Protein levels across heart, soleus and white rectus femoris in wild-type and Wfs1-knockout mice (rows 1–131 of 1575)

Heart, soleus muscle (a slow, oxidative muscle) and the white, glycolytic part of rectus femoris were taken from wild-type mice and from mice lacking Wfs1. Wfs1 encodes wolframin, an endoplasmic reticulum protein. Its loss causes Wolfram syndrome and a progressive fall in insulin, which may alter energy metabolism in muscle.

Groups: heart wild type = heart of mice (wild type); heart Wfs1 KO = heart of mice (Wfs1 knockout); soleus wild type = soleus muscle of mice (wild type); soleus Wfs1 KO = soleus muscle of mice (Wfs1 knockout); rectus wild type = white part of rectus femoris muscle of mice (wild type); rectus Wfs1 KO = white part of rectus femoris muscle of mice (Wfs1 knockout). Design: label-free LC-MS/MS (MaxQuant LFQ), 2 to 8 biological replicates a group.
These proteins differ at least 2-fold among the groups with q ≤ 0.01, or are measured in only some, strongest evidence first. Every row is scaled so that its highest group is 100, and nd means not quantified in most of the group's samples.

Myosin regulatory light chain 11 (Myl11): heart wild type = <1, heart Wfs1 KO = nd, soleus wild type = 27, soleus Wfs1 KO = 48, rectus wild type = 100, rectus Wfs1 KO = 93; Myc box-dependent-interacting protein 1 (Bin1): heart wild type = <1, heart Wfs1 KO = <1, soleus wild type = 77, soleus Wfs1 KO = 87, rectus wild type = 95, rectus Wfs1 KO = 100; Troponin T, cardiac muscle (Tnnt2): heart wild type = 96, heart Wfs1 KO = 100, soleus wild type = <1, soleus Wfs1 KO = <1, rectus wild type = <1, rectus Wfs1 KO = nd; Tropomyosin beta chain (Tpm2): heart wild type = <1, heart Wfs1 KO = <1, soleus wild type = 63, soleus Wfs1 KO = 67, rectus wild type = 100, rectus Wfs1 KO = 89; PDZ and LIM domain protein 7 (Pdlim7): heart wild type = <1, heart Wfs1 KO = <1, soleus wild type = nd, soleus Wfs1 KO = 19, rectus wild type = 75, rectus Wfs1 KO = 100; Voltage-dependent L-type calcium channel subunit beta-1 (Cacnb1): heart wild type = 1, heart Wfs1 KO = 1, soleus wild type = 28, soleus Wfs1 KO = 17, rectus wild type = 100, rectus Wfs1 KO = 48; Sulfide:quinone oxidoreductase, mitochondrial (Sqor): heart wild type = 74, heart Wfs1 KO = 100, soleus wild type = nd, soleus Wfs1 KO = nd, rectus wild type = <1, rectus Wfs1 KO = <1; NAD(P) transhydrogenase, mitochondrial (Nnt): heart wild type = 81, heart Wfs1 KO = 100, soleus wild type = 22, soleus Wfs1 KO = 9, rectus wild type = <1, rectus Wfs1 KO = 2; Electrogenic aspartate/glutamate antiporter SLC25A13, mitochondrial (Slc25a13): heart wild type = 100, heart Wfs1 KO = 88, soleus wild type = 4, soleus Wfs1 KO = 1, rectus wild type = <1, rectus Wfs1 KO = 1; Catenin alpha-1 (Ctnna1): heart wild type = 63, heart Wfs1 KO = 100, soleus wild type = <1, soleus Wfs1 KO = <1, rectus wild type = <1, rectus Wfs1 KO = <1; Troponin C, skeletal muscle (Tnnc2): heart wild type = 2, heart Wfs1 KO = 2, soleus wild type = 65, soleus Wfs1 KO = 100, rectus wild type = 81, rectus Wfs1 KO = 93; Reticulon-4 (Rtn4): heart wild type = 1, heart Wfs1 KO = 2, soleus wild type = 34, soleus Wfs1 KO = 65, rectus wild type = 100, rectus Wfs1 KO = 49; Protein-glutamine gamma-glutamyltransferase 2 (Tgm2): heart wild type = 100, heart Wfs1 KO = 99, soleus wild type = 2, soleus Wfs1 KO = <1, rectus wild type = 1, rectus Wfs1 KO = <1; Junctophilin-1 (Jph1): heart wild type = nd, heart Wfs1 KO = <1, soleus wild type = 2, soleus Wfs1 KO = 6, rectus wild type = 100, rectus Wfs1 KO = 49; LIM and cysteine-rich domains protein 1 (Lmcd1): heart wild type = 1, heart Wfs1 KO = <1, soleus wild type = 98, soleus Wfs1 KO = 100, rectus wild type = 5, rectus Wfs1 KO = 32; Hexokinase-1 (Hk1): heart wild type = 100, heart Wfs1 KO = 95, soleus wild type = 2, soleus Wfs1 KO = 5, rectus wild type = <1, rectus Wfs1 KO = 3; Myosin-6 (Myh6): heart wild type = 90, heart Wfs1 KO = 100, soleus wild type = 4, soleus Wfs1 KO = 3, rectus wild type = 9, rectus Wfs1 KO = 5; PDZ and LIM domain protein 1 (Pdlim1): heart wild type = 15, heart Wfs1 KO = 13, soleus wild type = 100, soleus Wfs1 KO = 38, rectus wild type = <1, rectus Wfs1 KO = <1; 5-phosphohydroxy-L-lysine phospho-lyase (Phykpl): heart wild type = <1, heart Wfs1 KO = 1, soleus wild type = 44, soleus Wfs1 KO = 100, rectus wild type = 20, rectus Wfs1 KO = 66; Heat shock 70 kDa protein 1A (Hspa1a): heart wild type = <1, heart Wfs1 KO = <1, soleus wild type = 100, soleus Wfs1 KO = 60, rectus wild type = 13, rectus Wfs1 KO = 19; Mitochondrial fission process protein 1 (Mtfp1): heart wild type = 100, heart Wfs1 KO = 92, soleus wild type = 4, soleus Wfs1 KO = <1, rectus wild type = nd, rectus Wfs1 KO = <1; Carnosine N-methyltransferase (Carnmt1): heart wild type = 3, heart Wfs1 KO = 2, soleus wild type = 47, soleus Wfs1 KO = 36, rectus wild type = 100, rectus Wfs1 KO = 69; Protein diaphanous homolog 1 (Diaph1): heart wild type = <1, heart Wfs1 KO = 1, soleus wild type = 100, soleus Wfs1 KO = 39, rectus wild type = 76, rectus Wfs1 KO = 33.
ATPase inhibitor, mitochondrial (Atp5if1): heart wild type = 100, heart Wfs1 KO = 74, soleus wild type = 5, soleus Wfs1 KO = 5, rectus wild type = 1, rectus Wfs1 KO = 3; Histone H2A type 1-H (H2ac12/H2aj/H2ac15/…): heart wild type = 90, heart Wfs1 KO = 100, soleus wild type = 2, soleus Wfs1 KO = 2, rectus wild type = 2, rectus Wfs1 KO = 2; Kelch-like protein 31 (Klhl31): heart wild type = 1, heart Wfs1 KO = 2, soleus wild type = 44, soleus Wfs1 KO = 26, rectus wild type = 100, rectus Wfs1 KO = 38; Ribose-5-phosphate isomerase (Rpia): heart wild type = 1, heart Wfs1 KO = 1, soleus wild type = 6, soleus Wfs1 KO = 14, rectus wild type = 100, rectus Wfs1 KO = 52; Cysteine-rich protein 2 (Crip2): heart wild type = 84, heart Wfs1 KO = 100, soleus wild type = <1, soleus Wfs1 KO = 2, rectus wild type = <1, rectus Wfs1 KO = 2; Peptidyl-prolyl cis-trans isomerase F, mitochondrial (Ppif): heart wild type = 100, heart Wfs1 KO = 59, soleus wild type = nd, soleus Wfs1 KO = 4, rectus wild type = <1, rectus Wfs1 KO = 5; Four and a half LIM domains protein 1 (Fhl1): heart wild type = 1, heart Wfs1 KO = 1, soleus wild type = 100, soleus Wfs1 KO = 85, rectus wild type = 3, rectus Wfs1 KO = 15; Large ribosomal subunit protein eL8 (Rpl7a): heart wild type = 97, heart Wfs1 KO = 100, soleus wild type = 4, soleus Wfs1 KO = 3, rectus wild type = 2, rectus Wfs1 KO = 1; Dynactin subunit 1 (Dctn1): heart wild type = 97, heart Wfs1 KO = 100, soleus wild type = 5, soleus Wfs1 KO = <1, rectus wild type = 8, rectus Wfs1 KO = 10; Dynamin-like GTPase OPA1, mitochondrial (Opa1): heart wild type = 100, heart Wfs1 KO = 84, soleus wild type = 1, soleus Wfs1 KO = <1, rectus wild type = <1, rectus Wfs1 KO = 1; Profilin-2 (Pfn2): heart wild type = 7, heart Wfs1 KO = 3, soleus wild type = 66, soleus Wfs1 KO = 75, rectus wild type = 100, rectus Wfs1 KO = 58; PDZ and LIM domain protein 3 (Pdlim3): heart wild type = 3, heart Wfs1 KO = 5, soleus wild type = 18, soleus Wfs1 KO = 80, rectus wild type = 100, rectus Wfs1 KO = 84; Damage-control phosphatase ARMT1 (Armt1): heart wild type = 3, heart Wfs1 KO = 3, soleus wild type = 37, soleus Wfs1 KO = 46, rectus wild type = 100, rectus Wfs1 KO = 48; Myosin-binding protein H (Mybph): heart wild type = nd, heart Wfs1 KO = nd, soleus wild type = <1, soleus Wfs1 KO = 10, rectus wild type = 100, rectus Wfs1 KO = 75; Atlastin-2 (Atl2): heart wild type = 1, heart Wfs1 KO = <1, soleus wild type = 27, soleus Wfs1 KO = 32, rectus wild type = 100, rectus Wfs1 KO = 54; Core histone macro-H2A.1 (Macroh2a1): heart wild type = 72, heart Wfs1 KO = 100, soleus wild type = <1, soleus Wfs1 KO = nd, rectus wild type = nd, rectus Wfs1 KO = nd; Ryanodine receptor 1 (Ryr1): heart wild type = 1, heart Wfs1 KO = 1, soleus wild type = 10, soleus Wfs1 KO = 11, rectus wild type = 100, rectus Wfs1 KO = 45; Reticulon-2 (Rtn2): heart wild type = 3, heart Wfs1 KO = 4, soleus wild type = 37, soleus Wfs1 KO = 33, rectus wild type = 100, rectus Wfs1 KO = 53; Alpha-actinin-2 (Actn2): heart wild type = 92, heart Wfs1 KO = 100, soleus wild type = 6, soleus Wfs1 KO = 4, rectus wild type = 2, rectus Wfs1 KO = 4; Sorbin and SH3 domain-containing protein 1 (Sorbs1): heart wild type = 70, heart Wfs1 KO = 100, soleus wild type = <1, soleus Wfs1 KO = 3, rectus wild type = nd, rectus Wfs1 KO = nd; GDH/6PGL endoplasmic bifunctional protein (H6pd): heart wild type = 2, heart Wfs1 KO = <1, soleus wild type = 26, soleus Wfs1 KO = 14, rectus wild type = 100, rectus Wfs1 KO = 40; Transmembrane protein 143 (Tmem143): heart wild type = 100, heart Wfs1 KO = 80, soleus wild type = 6, soleus Wfs1 KO = <1, rectus wild type = 3, rectus Wfs1 KO = 6; NADH dehydrogenase [ubiquinone] 1 beta subcomplex subunit 7 (Ndufb7): heart wild type = 67, heart Wfs1 KO = 100, soleus wild type = 11, soleus Wfs1 KO = 9, rectus wild type = <1, rectus Wfs1 KO = 2.
L-lactate dehydrogenase B chain (Ldhb): heart wild type = 44, heart Wfs1 KO = 53, soleus wild type = 100, soleus Wfs1 KO = 49, rectus wild type = 2, rectus Wfs1 KO = 8; Heat shock protein beta-7 (Hspb7): heart wild type = 21, heart Wfs1 KO = 20, soleus wild type = 67, soleus Wfs1 KO = 100, rectus wild type = 2, rectus Wfs1 KO = 22; Calpain-1 catalytic subunit (Capn1): heart wild type = 4, heart Wfs1 KO = 2, soleus wild type = 44, soleus Wfs1 KO = 54, rectus wild type = 100, rectus Wfs1 KO = 55; Isocitrate dehydrogenase [NADP], mitochondrial (Idh2): heart wild type = 100, heart Wfs1 KO = 96, soleus wild type = 27, soleus Wfs1 KO = 46, rectus wild type = 3, rectus Wfs1 KO = 14; Cysteine desulfurase (Nfs1): heart wild type = 100, heart Wfs1 KO = 80, soleus wild type = 15, soleus Wfs1 KO = 14, rectus wild type = 1, rectus Wfs1 KO = 9; Alpha-actinin-4 (Actn4): heart wild type = 90, heart Wfs1 KO = 100, soleus wild type = 17, soleus Wfs1 KO = 13, rectus wild type = 1, rectus Wfs1 KO = 9; Serum paraoxonase/lactonase 3 (Pon3): heart wild type = 2, heart Wfs1 KO = 2, soleus wild type = 13, soleus Wfs1 KO = 13, rectus wild type = 100, rectus Wfs1 KO = 54; Large ribosomal subunit protein eL13 (Rpl13): heart wild type = 100, heart Wfs1 KO = 89, soleus wild type = 5, soleus Wfs1 KO = 1, rectus wild type = 3, rectus Wfs1 KO = 2; Heat shock 70 kDa protein 12B (Hspa12b): heart wild type = 53, heart Wfs1 KO = 100, soleus wild type = 10, soleus Wfs1 KO = 2, rectus wild type = nd, rectus Wfs1 KO = 3; Histone H1.4 (H1-4): heart wild type = 83, heart Wfs1 KO = 100, soleus wild type = 5, soleus Wfs1 KO = 2, rectus wild type = 6, rectus Wfs1 KO = 4; Fatty acid CoA ligase Acsl3 (Acsl3): heart wild type = nd, heart Wfs1 KO = nd, soleus wild type = 2, soleus Wfs1 KO = 1, rectus wild type = 100, rectus Wfs1 KO = 4; Spectrin beta chain, non-erythrocytic 1 (Sptbn1): heart wild type = 94, heart Wfs1 KO = 100, soleus wild type = 2, soleus Wfs1 KO = 4, rectus wild type = 1, rectus Wfs1 KO = 6; Methylcrotonoyl-CoA carboxylase subunit alpha, mitochondrial (Mccc1): heart wild type = 100, heart Wfs1 KO = 88, soleus wild type = 9, soleus Wfs1 KO = 7, rectus wild type = <1, rectus Wfs1 KO = 4; Tensin-1 (Tns1): heart wild type = 71, heart Wfs1 KO = 100, soleus wild type = 2, soleus Wfs1 KO = 20, rectus wild type = 18, rectus Wfs1 KO = 36; Heat shock-related 70 kDa protein 2 (Hspa2): heart wild type = 2, heart Wfs1 KO = 1, soleus wild type = 100, soleus Wfs1 KO = 47, rectus wild type = 4, rectus Wfs1 KO = 10; Cytochrome c oxidase subunit 7A1, mitochondrial (Cox7a1): heart wild type = 100, heart Wfs1 KO = 95, soleus wild type = 13, soleus Wfs1 KO = 5, rectus wild type = 3, rectus Wfs1 KO = 4; Histone H2A.V (H2az2/H2az1): heart wild type = 19, heart Wfs1 KO = 100, soleus wild type = nd, soleus Wfs1 KO = <1, rectus wild type = <1, rectus Wfs1 KO = nd; EH domain-containing protein 4 (Ehd4): heart wild type = 83, heart Wfs1 KO = 100, soleus wild type = 9, soleus Wfs1 KO = 16, rectus wild type = 3, rectus Wfs1 KO = 13; Inactive ADP-ribosyltransferase ARH2 (Adprhl1): heart wild type = 100, heart Wfs1 KO = 94, soleus wild type = 79, soleus Wfs1 KO = 48, rectus wild type = 2, rectus Wfs1 KO = 5; D-beta-hydroxybutyrate dehydrogenase, mitochondrial (Bdh1): heart wild type = 100, heart Wfs1 KO = 92, soleus wild type = 67, soleus Wfs1 KO = 11, rectus wild type = nd, rectus Wfs1 KO = <1; Metaxin-2 (Mtx2): heart wild type = 97, heart Wfs1 KO = 100, soleus wild type = 18, soleus Wfs1 KO = 4, rectus wild type = nd, rectus Wfs1 KO = <1; ATPase family AAA domain-containing protein 3A (Atad3a): heart wild type = 100, heart Wfs1 KO = 44, soleus wild type = 2, soleus Wfs1 KO = <1, rectus wild type = <1, rectus Wfs1 KO = 1; Large ribosomal subunit protein uL2 (Rpl8): heart wild type = 100, heart Wfs1 KO = 92, soleus wild type = nd, soleus Wfs1 KO = 2, rectus wild type = 6, rectus Wfs1 KO = 4.
Iron-sulfur cluster assembly factor IBA57, mitochondrial (Iba57): heart wild type = 100, heart Wfs1 KO = 75, soleus wild type = 24, soleus Wfs1 KO = 15, rectus wild type = 1, rectus Wfs1 KO = 12; Spermine synthase (Sms): heart wild type = 3, heart Wfs1 KO = 3, soleus wild type = 14, soleus Wfs1 KO = 22, rectus wild type = 100, rectus Wfs1 KO = 39; Leukocyte elastase inhibitor A (Serpinb1a): heart wild type = 5, heart Wfs1 KO = 2, soleus wild type = 37, soleus Wfs1 KO = 100, rectus wild type = 23, rectus Wfs1 KO = 100; NADH dehydrogenase [ubiquinone] 1 beta subcomplex subunit 11, mitochondrial (Ndufb11): heart wild type = 90, heart Wfs1 KO = 100, soleus wild type = 15, soleus Wfs1 KO = 2, rectus wild type = 2, rectus Wfs1 KO = 2; Non-histone chromosomal protein HMG-17 (Hmgn2): heart wild type = 100, heart Wfs1 KO = 99, soleus wild type = 2, soleus Wfs1 KO = 4, rectus wild type = 3, rectus Wfs1 KO = nd; Histone H1.2 (H1-2): heart wild type = 98, heart Wfs1 KO = 100, soleus wild type = 6, soleus Wfs1 KO = 3, rectus wild type = 4, rectus Wfs1 KO = 3; Histone H4 (H4c1): heart wild type = 96, heart Wfs1 KO = 100, soleus wild type = 4, soleus Wfs1 KO = 2, rectus wild type = 3, rectus Wfs1 KO = 3; Cerebral dopamine neurotrophic factor (Cdnf): heart wild type = 2, heart Wfs1 KO = 2, soleus wild type = 21, soleus Wfs1 KO = 81, rectus wild type = 94, rectus Wfs1 KO = 100; Cytosolic purine 5'-nucleotidase (Nt5c2): heart wild type = 54, heart Wfs1 KO = 59, soleus wild type = 45, soleus Wfs1 KO = 100, rectus wild type = 1, rectus Wfs1 KO = 9; Amine oxidase [flavin-containing] B (Maob): heart wild type = 100, heart Wfs1 KO = 89, soleus wild type = 10, soleus Wfs1 KO = 2, rectus wild type = 10, rectus Wfs1 KO = 17; Glycerol-3-phosphate dehydrogenase [NAD(+)], cytoplasmic (Gpd1): heart wild type = 2, heart Wfs1 KO = 2, soleus wild type = 6, soleus Wfs1 KO = 16, rectus wild type = 100, rectus Wfs1 KO = 59; Acyl-Coenzyme A dehydrogenase family, member 12 (Acad12): heart wild type = 100, heart Wfs1 KO = 87, soleus wild type = 17, soleus Wfs1 KO = 17, rectus wild type = 3, rectus Wfs1 KO = 13; ADP/ATP translocase 2 (Slc25a5): heart wild type = 100, heart Wfs1 KO = 91, soleus wild type = 12, soleus Wfs1 KO = 3, rectus wild type = 3, rectus Wfs1 KO = 6; Four and a half LIM domains protein 3 (Fhl3): heart wild type = 2, heart Wfs1 KO = 3, soleus wild type = 89, soleus Wfs1 KO = 72, rectus wild type = 100, rectus Wfs1 KO = 55; Large ribosomal subunit protein eL29 (Rpl29): heart wild type = 92, heart Wfs1 KO = 100, soleus wild type = 3, soleus Wfs1 KO = 2, rectus wild type = 5, rectus Wfs1 KO = 5; Trifunctional enzyme subunit beta, mitochondrial (Hadhb): heart wild type = 100, heart Wfs1 KO = 91, soleus wild type = 27, soleus Wfs1 KO = 18, rectus wild type = 7, rectus Wfs1 KO = 15; NADH dehydrogenase [ubiquinone] 1 beta subcomplex subunit 6 (Ndufb6): heart wild type = 90, heart Wfs1 KO = 100, soleus wild type = 16, soleus Wfs1 KO = 3, rectus wild type = 3, rectus Wfs1 KO = 4; 3-ketoacyl-CoA thiolase, mitochondrial (Acaa2): heart wild type = 100, heart Wfs1 KO = 94, soleus wild type = 31, soleus Wfs1 KO = 17, rectus wild type = 6, rectus Wfs1 KO = 15; NADH dehydrogenase [ubiquinone] 1 alpha subcomplex subunit 6 (Ndufa6): heart wild type = 93, heart Wfs1 KO = 100, soleus wild type = 16, soleus Wfs1 KO = 7, rectus wild type = 5, rectus Wfs1 KO = 7; Glycogen debranching enzyme (Agl): heart wild type = 5, heart Wfs1 KO = 5, soleus wild type = 21, soleus Wfs1 KO = 23, rectus wild type = 100, rectus Wfs1 KO = 70; Kelch-like protein 40 (Klhl40): heart wild type = 2, heart Wfs1 KO = 4, soleus wild type = 21, soleus Wfs1 KO = 100, rectus wild type = 22, rectus Wfs1 KO = 21; Cytochrome c oxidase subunit 6B1 (Cox6b1): heart wild type = 100, heart Wfs1 KO = 98, soleus wild type = 14, soleus Wfs1 KO = 8, rectus wild type = 5, rectus Wfs1 KO = 9; Dual specificity mitogen-activated protein kinase kinase 6 (Map2k6): heart wild type = 5, heart Wfs1 KO = 3, soleus wild type = 99, soleus Wfs1 KO = 26, rectus wild type = 100, rectus Wfs1 KO = 62.
Endonuclease G, mitochondrial (Endog): heart wild type = 100, heart Wfs1 KO = 89, soleus wild type = 12, soleus Wfs1 KO = 6, rectus wild type = 1, rectus Wfs1 KO = 4; Acetyl-coenzyme A synthetase 2-like, mitochondrial (Acss1): heart wild type = 91, heart Wfs1 KO = 100, soleus wild type = 18, soleus Wfs1 KO = 18, rectus wild type = 3, rectus Wfs1 KO = 10; Nebulin (Neb): heart wild type = <1, heart Wfs1 KO = 1, soleus wild type = 9, soleus Wfs1 KO = 39, rectus wild type = 100, rectus Wfs1 KO = 67; Glycogen phosphorylase, muscle form (Pygm): heart wild type = 4, heart Wfs1 KO = 4, soleus wild type = 16, soleus Wfs1 KO = 18, rectus wild type = 100, rectus Wfs1 KO = 64; Large ribosomal subunit protein eL27 (Rpl27): heart wild type = 100, heart Wfs1 KO = 80, soleus wild type = 6, soleus Wfs1 KO = 3, rectus wild type = 6, rectus Wfs1 KO = 5; 3-hydroxyacyl-CoA dehydrogenase type-2 (Hsd17b10): heart wild type = 86, heart Wfs1 KO = 100, soleus wild type = 20, soleus Wfs1 KO = 22, rectus wild type = 7, rectus Wfs1 KO = 17; UDP-glucose:glycoprotein glucosyltransferase 1 (Uggt1): heart wild type = 9, heart Wfs1 KO = 5, soleus wild type = 52, soleus Wfs1 KO = 95, rectus wild type = 98, rectus Wfs1 KO = 100; NADH dehydrogenase [ubiquinone] 1 alpha subcomplex subunit 11 (Ndufa11): heart wild type = 89, heart Wfs1 KO = 100, soleus wild type = 8, soleus Wfs1 KO = 4, rectus wild type = 3, rectus Wfs1 KO = 6; Large ribosomal subunit protein uL30 (Rpl7): heart wild type = 91, heart Wfs1 KO = 100, soleus wild type = 7, soleus Wfs1 KO = 3, rectus wild type = 12, rectus Wfs1 KO = 10; Smoothelin-like protein 1 (Smtnl1): heart wild type = nd, heart Wfs1 KO = nd, soleus wild type = 100, soleus Wfs1 KO = 34, rectus wild type = <1, rectus Wfs1 KO = 2; Phosphoglucomutase-1 (Pgm1): heart wild type = 5, heart Wfs1 KO = 5, soleus wild type = 13, soleus Wfs1 KO = 19, rectus wild type = 100, rectus Wfs1 KO = 44; Serine/threonine-protein phosphatase 2B catalytic subunit beta isoform (Ppp3cb): heart wild type = 1, heart Wfs1 KO = 1, soleus wild type = 6, soleus Wfs1 KO = 11, rectus wild type = 100, rectus Wfs1 KO = 29; Mimecan (Ogn): heart wild type = 5, heart Wfs1 KO = 2, soleus wild type = 62, soleus Wfs1 KO = 100, rectus wild type = 53, rectus Wfs1 KO = 75; Collagen alpha-6(VI) chain (Col6a6): heart wild type = 29, heart Wfs1 KO = 100, soleus wild type = 1, soleus Wfs1 KO = 1, rectus wild type = 3, rectus Wfs1 KO = 6; Trifunctional enzyme subunit alpha, mitochondrial (Hadha): heart wild type = 100, heart Wfs1 KO = 94, soleus wild type = 25, soleus Wfs1 KO = 15, rectus wild type = 8, rectus Wfs1 KO = 14; 1,4-alpha-glucan-branching enzyme (Gbe1): heart wild type = 9, heart Wfs1 KO = 11, soleus wild type = 100, soleus Wfs1 KO = 94, rectus wild type = 19, rectus Wfs1 KO = 54; Heat shock protein beta-3 (Hspb3): heart wild type = 5, heart Wfs1 KO = 5, soleus wild type = 59, soleus Wfs1 KO = 100, rectus wild type = 63, rectus Wfs1 KO = 31; Large ribosomal subunit protein uL24 (Rpl26): heart wild type = 100, heart Wfs1 KO = 59, soleus wild type = 4, soleus Wfs1 KO = 3, rectus wild type = 7, rectus Wfs1 KO = 3; Band 3 anion transport protein (Slc4a1): heart wild type = 70, heart Wfs1 KO = 100, soleus wild type = 18, soleus Wfs1 KO = 11, rectus wild type = 2, rectus Wfs1 KO = 5; Voltage-dependent calcium channel subunit alpha-2/delta-1 (Cacna2d1): heart wild type = 7, heart Wfs1 KO = 7, soleus wild type = 16, soleus Wfs1 KO = 12, rectus wild type = 100, rectus Wfs1 KO = 49; Phosphoglycerate mutase 2 (Pgam2): heart wild type = 6, heart Wfs1 KO = 6, soleus wild type = 24, soleus Wfs1 KO = 34, rectus wild type = 100, rectus Wfs1 KO = 59; Parkinson disease protein 7 homolog (Park7): heart wild type = 8, heart Wfs1 KO = 8, soleus wild type = 30, soleus Wfs1 KO = 39, rectus wild type = 100, rectus Wfs1 KO = 35; Adenylate kinase isoenzyme 1 (Ak1): heart wild type = 8, heart Wfs1 KO = 7, soleus wild type = 37, soleus Wfs1 KO = 38, rectus wild type = 100, rectus Wfs1 KO = 41.
Histone H2B type 1-C/E/G (H2bc4/H2bc9/H2bc7/…): heart wild type = 100, heart Wfs1 KO = 75, soleus wild type = 4, soleus Wfs1 KO = 4, rectus wild type = 3, rectus Wfs1 KO = 3; Histone H1.0 (H1-0): heart wild type = 100, heart Wfs1 KO = 75, soleus wild type = 7, soleus Wfs1 KO = 5, rectus wild type = 9, rectus Wfs1 KO = 5; Mitochondrial 2-oxoglutarate/malate carrier protein (Slc25a11): heart wild type = 99, heart Wfs1 KO = 100, soleus wild type = 20, soleus Wfs1 KO = 6, rectus wild type = 6, rectus Wfs1 KO = 9; Core-binding factor subunit beta (Cbfb): heart wild type = 6, heart Wfs1 KO = 4, soleus wild type = 20, soleus Wfs1 KO = 26, rectus wild type = 100, rectus Wfs1 KO = 31; Fructose-bisphosphate aldolase A (Aldoa): heart wild type = 7, heart Wfs1 KO = 8, soleus wild type = 25, soleus Wfs1 KO = 41, rectus wild type = 100, rectus Wfs1 KO = 74; Glutathione S-transferase Mu 4 (Gstm4): heart wild type = 4, heart Wfs1 KO = 6, soleus wild type = 31, soleus Wfs1 KO = 39, rectus wild type = 100, rectus Wfs1 KO = 33; Cytochrome c oxidase subunit 5B, mitochondrial (Cox5b): heart wild type = 100, heart Wfs1 KO = 86, soleus wild type = 18, soleus Wfs1 KO = 6, rectus wild type = 6, rectus Wfs1 KO = 9; Dehydrogenase/reductase SDR family member 4 (Dhrs4): heart wild type = 100, heart Wfs1 KO = 84, soleus wild type = 6, soleus Wfs1 KO = 1, rectus wild type = nd, rectus Wfs1 KO = nd; Mitochondrial carnitine/acylcarnitine carrier protein (Slc25a20): heart wild type = 100, heart Wfs1 KO = 99, soleus wild type = 20, soleus Wfs1 KO = 10, rectus wild type = 5, rectus Wfs1 KO = 11; Gephyrin (Gphn): heart wild type = 6, heart Wfs1 KO = 5, soleus wild type = 35, soleus Wfs1 KO = 22, rectus wild type = 100, rectus Wfs1 KO = 40; Apoptosis-inducing factor 1, mitochondrial (Aifm1): heart wild type = 97, heart Wfs1 KO = 100, soleus wild type = 22, soleus Wfs1 KO = 18, rectus wild type = 9, rectus Wfs1 KO = 17; Large ribosomal subunit protein uL3-like (Rpl3l): heart wild type = 79, heart Wfs1 KO = 100, soleus wild type = 4, soleus Wfs1 KO = 5, rectus wild type = 7, rectus Wfs1 KO = 6; Homer protein homolog 1 (Homer1): heart wild type = 3, heart Wfs1 KO = 4, soleus wild type = 9, soleus Wfs1 KO = 14, rectus wild type = 100, rectus Wfs1 KO = 30; Acylglycerol kinase, mitochondrial (Agk): heart wild type = 93, heart Wfs1 KO = 100, soleus wild type = 2, soleus Wfs1 KO = nd, rectus wild type = nd, rectus Wfs1 KO = nd; Mitochondrial import inner membrane translocase subunit TIM50 (Timm50): heart wild type = 100, heart Wfs1 KO = 85, soleus wild type = 16, soleus Wfs1 KO = 2, rectus wild type = 1, rectus Wfs1 KO = 5; Cytochrome c oxidase subunit 5A, mitochondrial (Cox5a): heart wild type = 99, heart Wfs1 KO = 100, soleus wild type = 20, soleus Wfs1 KO = 8, rectus wild type = 6, rectus Wfs1 KO = 10.

Cardiac troponin T and myosin-6 are largely confined to heart, while mitochondrial carriers and enzymes such as NAD(P) transhydrogenase and SLC25A13 are highest in heart and lowest in white rectus femoris, following the oxidative capacity of each tissue. Hsp70 (Hspa1a), FHL1 and LMCD1 peak in soleus, and the fast-fibre light chain Myl11 is highest in rectus femoris. Within each tissue, differences between genotypes are generally much smaller than differences between tissues.